# Whole-cell proteome of Burkholderia cenocepacia K56-2 wild type, O-glycosylation mutants and a pglL-complemented strain

Burkholderia cenocepacia attaches a trisaccharide to serine or threonine residues of many exported and membrane proteins. PglL is the oligosaccharyltransferase that transfers this glycan onto proteins, and the OGC gene cluster builds the glycan itself, so deleting either one, or both, abolishes O-linked glycosylation. The complemented strain is the pglL deletion with a His-tagged pglL copy, driven by the S7 promoter, inserted into the chromosomal amrAB locus. Cells from overnight LB cultures were lysed whole and digested for label-free proteomics.

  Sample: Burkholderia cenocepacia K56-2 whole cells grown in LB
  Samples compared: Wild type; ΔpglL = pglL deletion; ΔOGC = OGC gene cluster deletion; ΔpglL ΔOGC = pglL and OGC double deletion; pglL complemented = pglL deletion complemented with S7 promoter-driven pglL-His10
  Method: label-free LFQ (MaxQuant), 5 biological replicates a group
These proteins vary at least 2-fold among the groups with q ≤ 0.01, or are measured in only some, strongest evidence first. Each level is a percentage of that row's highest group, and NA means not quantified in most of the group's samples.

  BCAM0874 – Periplasmic solute-binding protein | Wild type = <1, ΔpglL = <1, ΔOGC = NA, ΔpglL ΔOGC = <1, pglL complemented = 100
  BCAL3157 – Ornithine cyclodeaminase | Wild type = <1, ΔpglL = NA, ΔOGC = NA, ΔpglL ΔOGC = NA, pglL complemented = 100
  fliC – Flagellin | Wild type = 100, ΔpglL = 8, ΔOGC = 2, ΔpglL ΔOGC = 6, pglL complemented = 63
  BCAL3156 – Periplasmic lysine-arginine-ornithine-binding protein | Wild type = <1, ΔpglL = <1, ΔOGC = <1, ΔpglL ΔOGC = <1, pglL complemented = 100
  cblA – Giant cable pilus | Wild type = 43, ΔpglL = 4, ΔOGC = 100, ΔpglL ΔOGC = 96, pglL complemented = 24
  BCAL0960 – O-antigen polymerase family protein | Wild type = 8, ΔpglL = NA, ΔOGC = 10, ΔpglL ΔOGC = NA, pglL complemented = 100
  cheA – Chemotaxis protein CheA | Wild type = 100, ΔpglL = 24, ΔOGC = 6, ΔpglL ΔOGC = 16, pglL complemented = 64
  BCAM1804 – Methyl-accepting chemotaxis protein | Wild type = 100, ΔpglL = 13, ΔOGC = NA, ΔpglL ΔOGC = 14, pglL complemented = 56
  aer – Aerotaxis receptor | Wild type = 100, ΔpglL = 25, ΔOGC = 11, ΔpglL ΔOGC = 16, pglL complemented = 57
  tar – Methyl-accepting chemotaxis protein | Wild type = 100, ΔpglL = 28, ΔOGC = 17, ΔpglL ΔOGC = 20, pglL complemented = 62
  huvA – Heme receptor protein | Wild type = 29, ΔpglL = 5, ΔOGC = NA, ΔpglL ΔOGC = 8, pglL complemented = 100
  BCAL0762 – Methyl-accepting chemotaxis protein | Wild type = 100, ΔpglL = 10, ΔOGC = NA, ΔpglL ΔOGC = NA, pglL complemented = 59
  BCAM2547a – Glyoxalase/bleomycin resistance protein/dioxygenase superfamily protein | Wild type = 100, ΔpglL = 20, ΔOGC = 18, ΔpglL ΔOGC = 22, pglL complemented = 23
  cheB – Protein-glutamate methylesterase/protein-glutamine glutaminase | Wild type = 100, ΔpglL = 36, ΔOGC = 23, ΔpglL ΔOGC = 28, pglL complemented = 77
  aidA – Nematocidal protein AidA | Wild type = 100, ΔpglL = 13, ΔOGC = 6, ΔpglL ΔOGC = 18, pglL complemented = 36
  gtaB – UTP--glucose-1-phosphate uridylyltransferase | Wild type = NA, ΔpglL = NA, ΔOGC = 100, ΔpglL ΔOGC = 74, pglL complemented = 15
  BCAS0256 – Porin protein | Wild type = 100, ΔpglL = 52, ΔOGC = 28, ΔpglL ΔOGC = 26, pglL complemented = 90
  fliL – Flagellar protein FliL | Wild type = 100, ΔpglL = 38, ΔOGC = 22, ΔpglL ΔOGC = 22, pglL complemented = 68
  cheW – Chemotaxis protein CheW | Wild type = 100, ΔpglL = 36, ΔOGC = 25, ΔpglL ΔOGC = 29, pglL complemented = 90
  BCAL1676 – Multidrug efflux system outer membrane protein | Wild type = 100, ΔpglL = 79, ΔOGC = 84, ΔpglL ΔOGC = 85, pglL complemented = 39
  BCAS0292 – Inclusion body protein | Wild type = 100, ΔpglL = 18, ΔOGC = 11, ΔpglL ΔOGC = 22, pglL complemented = 43
  BCAS0750 – Exported protein | Wild type = 31, ΔpglL = 33, ΔOGC = 100, ΔpglL ΔOGC = 86, pglL complemented = 40
  BCAL0282 – sn-glycerol-3-phosphate-binding periplasmic protein UgpB | Wild type = 100, ΔpglL = 41, ΔOGC = 29, ΔpglL ΔOGC = 39, pglL complemented = 59
  wbiI – Nucleotide sugar epimerase/dehydratase | Wild type = 26, ΔpglL = 30, ΔOGC = 100, ΔpglL ΔOGC = 88, pglL complemented = 28
  zmpB – Zinc metalloprotease ZmpB | Wild type = 100, ΔpglL = 35, ΔOGC = 30, ΔpglL ΔOGC = 47, pglL complemented = 72
  BCAL0110 – Aminotransferase | Wild type = 100, ΔpglL = 35, ΔOGC = 26, ΔpglL ΔOGC = 14, pglL complemented = 49
  BCAL1274 – Phosphate-specific transport system accessory protein PhoU | Wild type = 36, ΔpglL = 67, ΔOGC = 100, ΔpglL ΔOGC = 95, pglL complemented = 50
  BCAL3473 – Outer membrane porin | Wild type = 100, ΔpglL = 23, ΔOGC = 21, ΔpglL ΔOGC = 26, pglL complemented = 54
  BCAL0584 – Outer membrane porin protein | Wild type = 100, ΔpglL = 47, ΔOGC = 39, ΔpglL ΔOGC = 38, pglL complemented = 73
  pstB – Phosphate ABC transporter ATP-binding protein | Wild type = 34, ΔpglL = 84, ΔOGC = 100, ΔpglL ΔOGC = 96, pglL complemented = 60
  BCAM0508 – Periplasmic binding protein | Wild type = 19, ΔpglL = 100, ΔOGC = 86, ΔpglL ΔOGC = 83, pglL complemented = 31
  BCAM2308 – Leucyl aminopeptidase | Wild type = 100, ΔpglL = 20, ΔOGC = 22, ΔpglL ΔOGC = 31, pglL complemented = 59
  BCAL1083 – Exported alkaline phosphatase | Wild type = 32, ΔpglL = 87, ΔOGC = 100, ΔpglL ΔOGC = 100, pglL complemented = 66
  BCAM2718 – Lipoprotein | Wild type = 29, ΔpglL = 76, ΔOGC = 79, ΔpglL ΔOGC = 100, pglL complemented = 51
  adh – 2,3-butanediol dehydrogenase | Wild type = 94, ΔpglL = 11, ΔOGC = 18, ΔpglL ΔOGC = 22, pglL complemented = 100
  BCAM1443 – Exported protein | Wild type = 100, ΔpglL = 36, ΔOGC = 19, ΔpglL ΔOGC = 35, pglL complemented = 77
  BCAL0020 – Branched-chain amino acid ABC transporter periplasmic substrate binding protein | Wild type = 100, ΔpglL = 55, ΔOGC = 47, ΔpglL ΔOGC = 50, pglL complemented = 89
  orbJ – Ornibactin biosynthesis non-ribosomal peptide synthase | Wild type = 21, ΔpglL = 69, ΔOGC = 100, ΔpglL ΔOGC = 74, pglL complemented = 52
  BCAM2007 – TonB-dependent siderophore receptor | Wild type = 96, ΔpglL = 68, ΔOGC = 53, ΔpglL ΔOGC = 48, pglL complemented = 100
  bceA – mannose-1-phosphate guanylyltransferase | Wild type = NA, ΔpglL = NA, ΔOGC = 100, ΔpglL ΔOGC = 87, pglL complemented = 35
  BCAM2073 – Exported protein | Wild type = 21, ΔpglL = 46, ΔOGC = 84, ΔpglL ΔOGC = 100, pglL complemented = 33
  BCAM2427 – DUF2827 domain-containing protein | Wild type = 41, ΔpglL = 100, ΔOGC = 88, ΔpglL ΔOGC = 98, pglL complemented = 83
  BCAM0953 – Extracellular solute-binding protein | Wild type = 100, ΔpglL = 46, ΔOGC = 28, ΔpglL ΔOGC = 38, pglL complemented = 63
  BCAM2772 – Class II aldolase | Wild type = 46, ΔpglL = 35, ΔOGC = 38, ΔpglL ΔOGC = 34, pglL complemented = 100
  pstS – Phosphate-binding protein PstS | Wild type = 40, ΔpglL = 99, ΔOGC = 92, ΔpglL ΔOGC = 100, pglL complemented = 73
  BCAM0186 – Lectin | Wild type = 61, ΔpglL = 28, ΔOGC = 86, ΔpglL ΔOGC = 100, pglL complemented = 62
  BCAM0184 – Lectin | Wild type = 53, ΔpglL = 28, ΔOGC = 82, ΔpglL ΔOGC = 100, pglL complemented = 62
  BCAL0403 – peptidoglycan lytic exotransglycosylase | Wild type = 43, ΔpglL = 95, ΔOGC = 94, ΔpglL ΔOGC = 100, pglL complemented = 49
  ald – Alanine dehydrogenase | Wild type = 100, ΔpglL = 31, ΔOGC = 25, ΔpglL ΔOGC = 32, pglL complemented = 78
  BCAL0358 – Aminopeptidase | Wild type = 40, ΔpglL = 33, ΔOGC = 77, ΔpglL ΔOGC = 100, pglL complemented = 44
  BCAM1407 – DJ-1/PfpI family protein | Wild type = 100, ΔpglL = 39, ΔOGC = 20, ΔpglL ΔOGC = 42, pglL complemented = 72
  BCAM0190 – Aminotransferase-class III | Wild type = 100, ΔpglL = 44, ΔOGC = 38, ΔpglL ΔOGC = 53, pglL complemented = 59
  BCAL2607 – Exported protein | Wild type = 35, ΔpglL = 54, ΔOGC = 100, ΔpglL ΔOGC = 56, pglL complemented = 41
  BCAM1745 – Magnesium-transporting ATPase, P-type 1 | Wild type = 38, ΔpglL = 77, ΔOGC = 100, ΔpglL ΔOGC = 78, pglL complemented = 62
  xenB – Xenobiotic reductase | Wild type = 32, ΔpglL = 100, ΔOGC = 99, ΔpglL ΔOGC = 100, pglL complemented = 64
  BCAM1514 – Outer membrane protein | Wild type = 100, ΔpglL = 59, ΔOGC = 39, ΔpglL ΔOGC = 52, pglL complemented = 90
  sbp – Sulfate-binding protein | Wild type = 100, ΔpglL = 45, ΔOGC = 37, ΔpglL ΔOGC = 45, pglL complemented = 69
  BCAL0151 – Extracellular ligand binding protein | Wild type = 100, ΔpglL = 48, ΔOGC = 35, ΔpglL ΔOGC = 47, pglL complemented = 78
  petB – Cytochrome b | Wild type = 100, ΔpglL = 38, ΔOGC = 30, ΔpglL ΔOGC = 46, pglL complemented = 86
  BCAM2771 – Dihydrodipicolinate synthetase | Wild type = 56, ΔpglL = 45, ΔOGC = 49, ΔpglL ΔOGC = 43, pglL complemented = 100
  mutL – DNA mismatch repair protein MutL | Wild type = 80, ΔpglL = 100, ΔOGC = 98, ΔpglL ΔOGC = 95, pglL complemented = 49
  pvdA – L-ornithine 5-monooxygenase | Wild type = 17, ΔpglL = 62, ΔOGC = 100, ΔpglL ΔOGC = 59, pglL complemented = 42
  BCAL1657 – Ribose transport system, substrate-binding protein | Wild type = 100, ΔpglL = 61, ΔOGC = 42, ΔpglL ΔOGC = 51, pglL complemented = 81
  ggt2 – Glutathione hydrolase proenzyme | Wild type = 100, ΔpglL = 56, ΔOGC = 49, ΔpglL ΔOGC = 56, pglL complemented = 61
  BCAS0735 – Metallo peptidase, family M20 unassigned | Wild type = 100, ΔpglL = 44, ΔOGC = 21, ΔpglL ΔOGC = 47, pglL complemented = 63
  cheY – Chemotaxis protein CheY | Wild type = 100, ΔpglL = 60, ΔOGC = 46, ΔpglL ΔOGC = 51, pglL complemented = 86
  BCAL2401 – Exported protein | Wild type = 100, ΔpglL = 49, ΔOGC = 37, ΔpglL ΔOGC = 57, pglL complemented = 95
  BCAM1743 – Periplasmic solute-binding protein | Wild type = 100, ΔpglL = 48, ΔOGC = 32, ΔpglL ΔOGC = 45, pglL complemented = 78
  BCAL2352 – Carbonic anhydrase | Wild type = 32, ΔpglL = 76, ΔOGC = 42, ΔpglL ΔOGC = 100, pglL complemented = 53
  BCAM1453 – LysR family regulatory protein | Wild type = 36, ΔpglL = 82, ΔOGC = 95, ΔpglL ΔOGC = 100, pglL complemented = 59
  BCAM1398 – Porin | Wild type = 100, ΔpglL = 46, ΔOGC = 33, ΔpglL ΔOGC = 28, pglL complemented = 52
  BCAL2828 – Exported protein | Wild type = 100, ΔpglL = 52, ΔOGC = 42, ΔpglL ΔOGC = 51, pglL complemented = 82
  BCAM2514 – 2,5-dioxovalerate dehydrogenase | Wild type = 96, ΔpglL = 50, ΔOGC = 100, ΔpglL ΔOGC = 53, pglL complemented = 46
  BCAM0952 – ABC transporter ATP-binding protein | Wild type = 100, ΔpglL = 42, ΔOGC = 41, ΔpglL ΔOGC = 50, pglL complemented = 64
  BCAL1849 – Exported protein | Wild type = 100, ΔpglL = 50, ΔOGC = 35, ΔpglL ΔOGC = 45, pglL complemented = 69
  BCAL0017 – Branched-chain amino acid ABC transporter periplasmic protein | Wild type = 100, ΔpglL = 60, ΔOGC = 33, ΔpglL ΔOGC = 52, pglL complemented = 89
  bkdB – Dihydrolipoamide acetyltransferase component of pyruvate dehydrogenase complex | Wild type = 100, ΔpglL = 67, ΔOGC = 47, ΔpglL ΔOGC = 64, pglL complemented = 85
  BCAS0259 – Sodium:dicarboxylate symporter family protein | Wild type = 64, ΔpglL = 44, ΔOGC = 50, ΔpglL ΔOGC = 46, pglL complemented = 100
  BCAM2477 – Serine peptidase, family S10 | Wild type = 100, ΔpglL = 52, ΔOGC = 35, ΔpglL ΔOGC = 55, pglL complemented = 73
  lpdV – Dihydrolipoyl dehydrogenase | Wild type = 100, ΔpglL = 64, ΔOGC = 47, ΔpglL ΔOGC = 64, pglL complemented = 86
  BCAM0590 – Glutathione S-transferase | Wild type = 100, ΔpglL = 58, ΔOGC = 42, ΔpglL ΔOGC = 61, pglL complemented = 82
  acoB – Acetoin:2,6-dichlorophenolindophenol oxidoreductase beta subunit | Wild type = 74, ΔpglL = 38, ΔOGC = 33, ΔpglL ΔOGC = 48, pglL complemented = 100
  trhO – tRNA uridine(34) hydroxylase | Wild type = 46, ΔpglL = 81, ΔOGC = 96, ΔpglL ΔOGC = 100, pglL complemented = 81
  BCAM2478 – Serine-carboxyl peptidase | Wild type = 100, ΔpglL = 51, ΔOGC = 40, ΔpglL ΔOGC = 47, pglL complemented = 76
  BCAM2280 – Solute-binding component of ABC transporter | Wild type = 100, ΔpglL = 58, ΔOGC = 35, ΔpglL ΔOGC = 52, pglL complemented = 94
  hisJ – Periplasmic histidine-binding protein | Wild type = NA, ΔpglL = 96, ΔOGC = 98, ΔpglL ΔOGC = 100, pglL complemented = 29
  BCAL1453 – Fusaric acid resistance transport protein | Wild type = 27, ΔpglL = 100, ΔOGC = 41, ΔpglL ΔOGC = 72, pglL complemented = 74
  BCAL0334 – Periplasmic solute-binding protein | Wild type = 100, ΔpglL = 64, ΔOGC = 49, ΔpglL ΔOGC = 53, pglL complemented = 83
  petA – Ubiquinol-cytochrome c reductase iron-sulfur subunit | Wild type = 100, ΔpglL = 53, ΔOGC = 43, ΔpglL ΔOGC = 49, pglL complemented = 70
  BCAL2464 – Short chain dehydrogenase | Wild type = 38, ΔpglL = 55, ΔOGC = 36, ΔpglL ΔOGC = 100, pglL complemented = 33
  puuB – Gamma-glutamylputrescine oxidoreductase | Wild type = 93, ΔpglL = 43, ΔOGC = 48, ΔpglL ΔOGC = 56, pglL complemented = 100
  cheZ – Protein phosphatase CheZ | Wild type = 100, ΔpglL = NA, ΔOGC = 47, ΔpglL ΔOGC = 50, pglL complemented = 93
  acoC – Dihydrolipoyllysine-residue acetyltransferase component of acetoin cleaving system | Wild type = 76, ΔpglL = 39, ΔOGC = 38, ΔpglL ΔOGC = 44, pglL complemented = 100
  BCAM1744 – Serine peptidase, family S9 | Wild type = 100, ΔpglL = 46, ΔOGC = NA, ΔpglL ΔOGC = NA, pglL complemented = 54
  phoB – Phosphate regulon transcriptional regulatory protein PhoB | Wild type = 46, ΔpglL = 84, ΔOGC = 97, ΔpglL ΔOGC = 100, pglL complemented = 78
  BCAL3008 – Outer membrane porin protein | Wild type = 100, ΔpglL = 52, ΔOGC = 47, ΔpglL ΔOGC = 52, pglL complemented = 72
  BCAL2615 – Exported outer membrane porin protein | Wild type = 96, ΔpglL = 46, ΔOGC = 66, ΔpglL ΔOGC = 62, pglL complemented = 100
  bkdA1 – 2-oxoisovalerate dehydrogenase subunit alpha | Wild type = 100, ΔpglL = 63, ΔOGC = 47, ΔpglL ΔOGC = 53, pglL complemented = 77
  BCAM0504 – CsbD-like protein | Wild type = 100, ΔpglL = 40, ΔOGC = 35, ΔpglL ΔOGC = 45, pglL complemented = 63
  BCAS0126 – MarR family regulatory protein/acetyltransferase | Wild type = 100, ΔpglL = 63, ΔOGC = 56, ΔpglL ΔOGC = 44, pglL complemented = 79
  BCAM2639 – Membrane protein | Wild type = NA, ΔpglL = 66, ΔOGC = 95, ΔpglL ΔOGC = 100, pglL complemented = 50
  BCAL1798 – Exported protein | Wild type = 45, ΔpglL = 63, ΔOGC = 100, ΔpglL ΔOGC = 87, pglL complemented = 52
  BCAL2777 – N-acetylmuramoyl-L-alanine amidase AmiC | Wild type = 48, ΔpglL = 100, ΔOGC = 88, ΔpglL ΔOGC = 96, pglL complemented = 83
  orbI – Ornibactin biosynthesis non-ribosomal peptide synthase | Wild type = 37, ΔpglL = 82, ΔOGC = 100, ΔpglL ΔOGC = 75, pglL complemented = 76
  BCAM0684 – Oxidoreductase | Wild type = 93, ΔpglL = 45, ΔOGC = 53, ΔpglL ΔOGC = 58, pglL complemented = 100
  BCAS0678 – Uncharacterized protein | Wild type = 100, ΔpglL = 48, ΔOGC = 55, ΔpglL ΔOGC = 48, pglL complemented = 75
  BCAL1722 – Exported chitinase | Wild type = 100, ΔpglL = 59, ΔOGC = 44, ΔpglL ΔOGC = 49, pglL complemented = 71
  BCAM2207 – Uncharacterized protein | Wild type = 100, ΔpglL = 42, ΔOGC = 52, ΔpglL ΔOGC = 51, pglL complemented = 70
  BCAM2209 – DUF1488 domain-containing protein | Wild type = 100, ΔpglL = 43, ΔOGC = 58, ΔpglL ΔOGC = 49, pglL complemented = 76
  BCAL0946 – LysR family regulatory protein | Wild type = 48, ΔpglL = 92, ΔOGC = 100, ΔpglL ΔOGC = 76, pglL complemented = 65
  BCAM0716 – Exported protein | Wild type = 100, ΔpglL = 45, ΔOGC = 56, ΔpglL ΔOGC = 37, pglL complemented = 83
  BCAL1466 – Major Facilitator Superfamily protein | Wild type = 100, ΔpglL = 63, ΔOGC = 54, ΔpglL ΔOGC = 46, pglL complemented = 75
  orbK – Ornibactin biosynthesis protein | Wild type = 41, ΔpglL = 85, ΔOGC = 85, ΔpglL ΔOGC = 100, pglL complemented = 82
  BCAM0871 – Transcriptional regulator | Wild type = 82, ΔpglL = 45, ΔOGC = 60, ΔpglL ΔOGC = 56, pglL complemented = 100
  BCAM1151 – methylmalonate-semialdehyde dehydrogenase (CoA acylating) | Wild type = 87, ΔpglL = 82, ΔOGC = 49, ΔpglL ΔOGC = 72, pglL complemented = 100
  BCAM1156 – Isochorismatase | Wild type = 100, ΔpglL = 51, ΔOGC = 42, ΔpglL ΔOGC = 60, pglL complemented = 83
  BCAM0507 – CsbD-like protein | Wild type = 100, ΔpglL = NA, ΔOGC = NA, ΔpglL ΔOGC = 41, pglL complemented = 39
  BCAM1818 – Uncharacterized protein | Wild type = 100, ΔpglL = 48, ΔOGC = 42, ΔpglL ΔOGC = 62, pglL complemented = 82
  fliN – Flagellar motor switch protein FliN | Wild type = 100, ΔpglL = 54, ΔOGC = NA, ΔpglL ΔOGC = 45, pglL complemented = 99
  BCAL1664 – UPF0229 protein BCAL1664 | Wild type = 100, ΔpglL = 55, ΔOGC = 47, ΔpglL ΔOGC = 68, pglL complemented = 88
  BCAM1245 – phosphoenolpyruvate mutase | Wild type = 49, ΔpglL = 90, ΔOGC = 100, ΔpglL ΔOGC = 83, pglL complemented = 67
  BCAM2690 – Medium/long-chain acyl-CoA thioesterase YigI | Wild type = 100, ΔpglL = 49, ΔOGC = 46, ΔpglL ΔOGC = 52, pglL complemented = 83
  BCAM1412 – Inclusion body protein | Wild type = 100, ΔpglL = NA, ΔOGC = NA, ΔpglL ΔOGC = NA, pglL complemented = 48
  BCAL1665 – SpoVR like protein | Wild type = 100, ΔpglL = 64, ΔOGC = 50, ΔpglL ΔOGC = 68, pglL complemented = 91
  BCAM2027 – Exported protein | Wild type = NA, ΔpglL = 72, ΔOGC = 44, ΔpglL ΔOGC = 68, pglL complemented = 100
  BCAM1294 – Glutathione transport system permease protein GsiC | Wild type = 100, ΔpglL = 49, ΔOGC = 49, ΔpglL ΔOGC = 46, pglL complemented = 68
  BCAL0080 – Cytochrome | Wild type = 100, ΔpglL = 64, ΔOGC = 49, ΔpglL ΔOGC = 59, pglL complemented = 65
  rep – ATP-dependent DNA helicase Rep | Wild type = 49, ΔpglL = 75, ΔOGC = 100, ΔpglL ΔOGC = 80, pglL complemented = 67
  BCAM0299 – Zinc-binding alcoholdehydrogenase | Wild type = 100, ΔpglL = 48, ΔOGC = 90, ΔpglL ΔOGC = 52, pglL complemented = 61
  BCAL2703 – DUF2278 family protein | Wild type = 100, ΔpglL = 50, ΔOGC = 48, ΔpglL ΔOGC = 48, pglL complemented = 66

Flagellin, CheA, CheW, CheB and several methyl-accepting chemotaxis receptors are highest in the wild type and fall sharply in all three glycosylation-null strains, with partial recovery in the complemented strain; the nematocidal protein AidA shows the same pattern. A few proteins, including a periplasmic solute-binding protein (BCAM0874), ornithine cyclodeaminase and a lysine-arginine-ornithine-binding protein, are near zero outside the complemented strain. Because the complementation construct sits in the amrAB efflux locus, differences unique to that strain may reflect the insertion rather than restored glycosylation.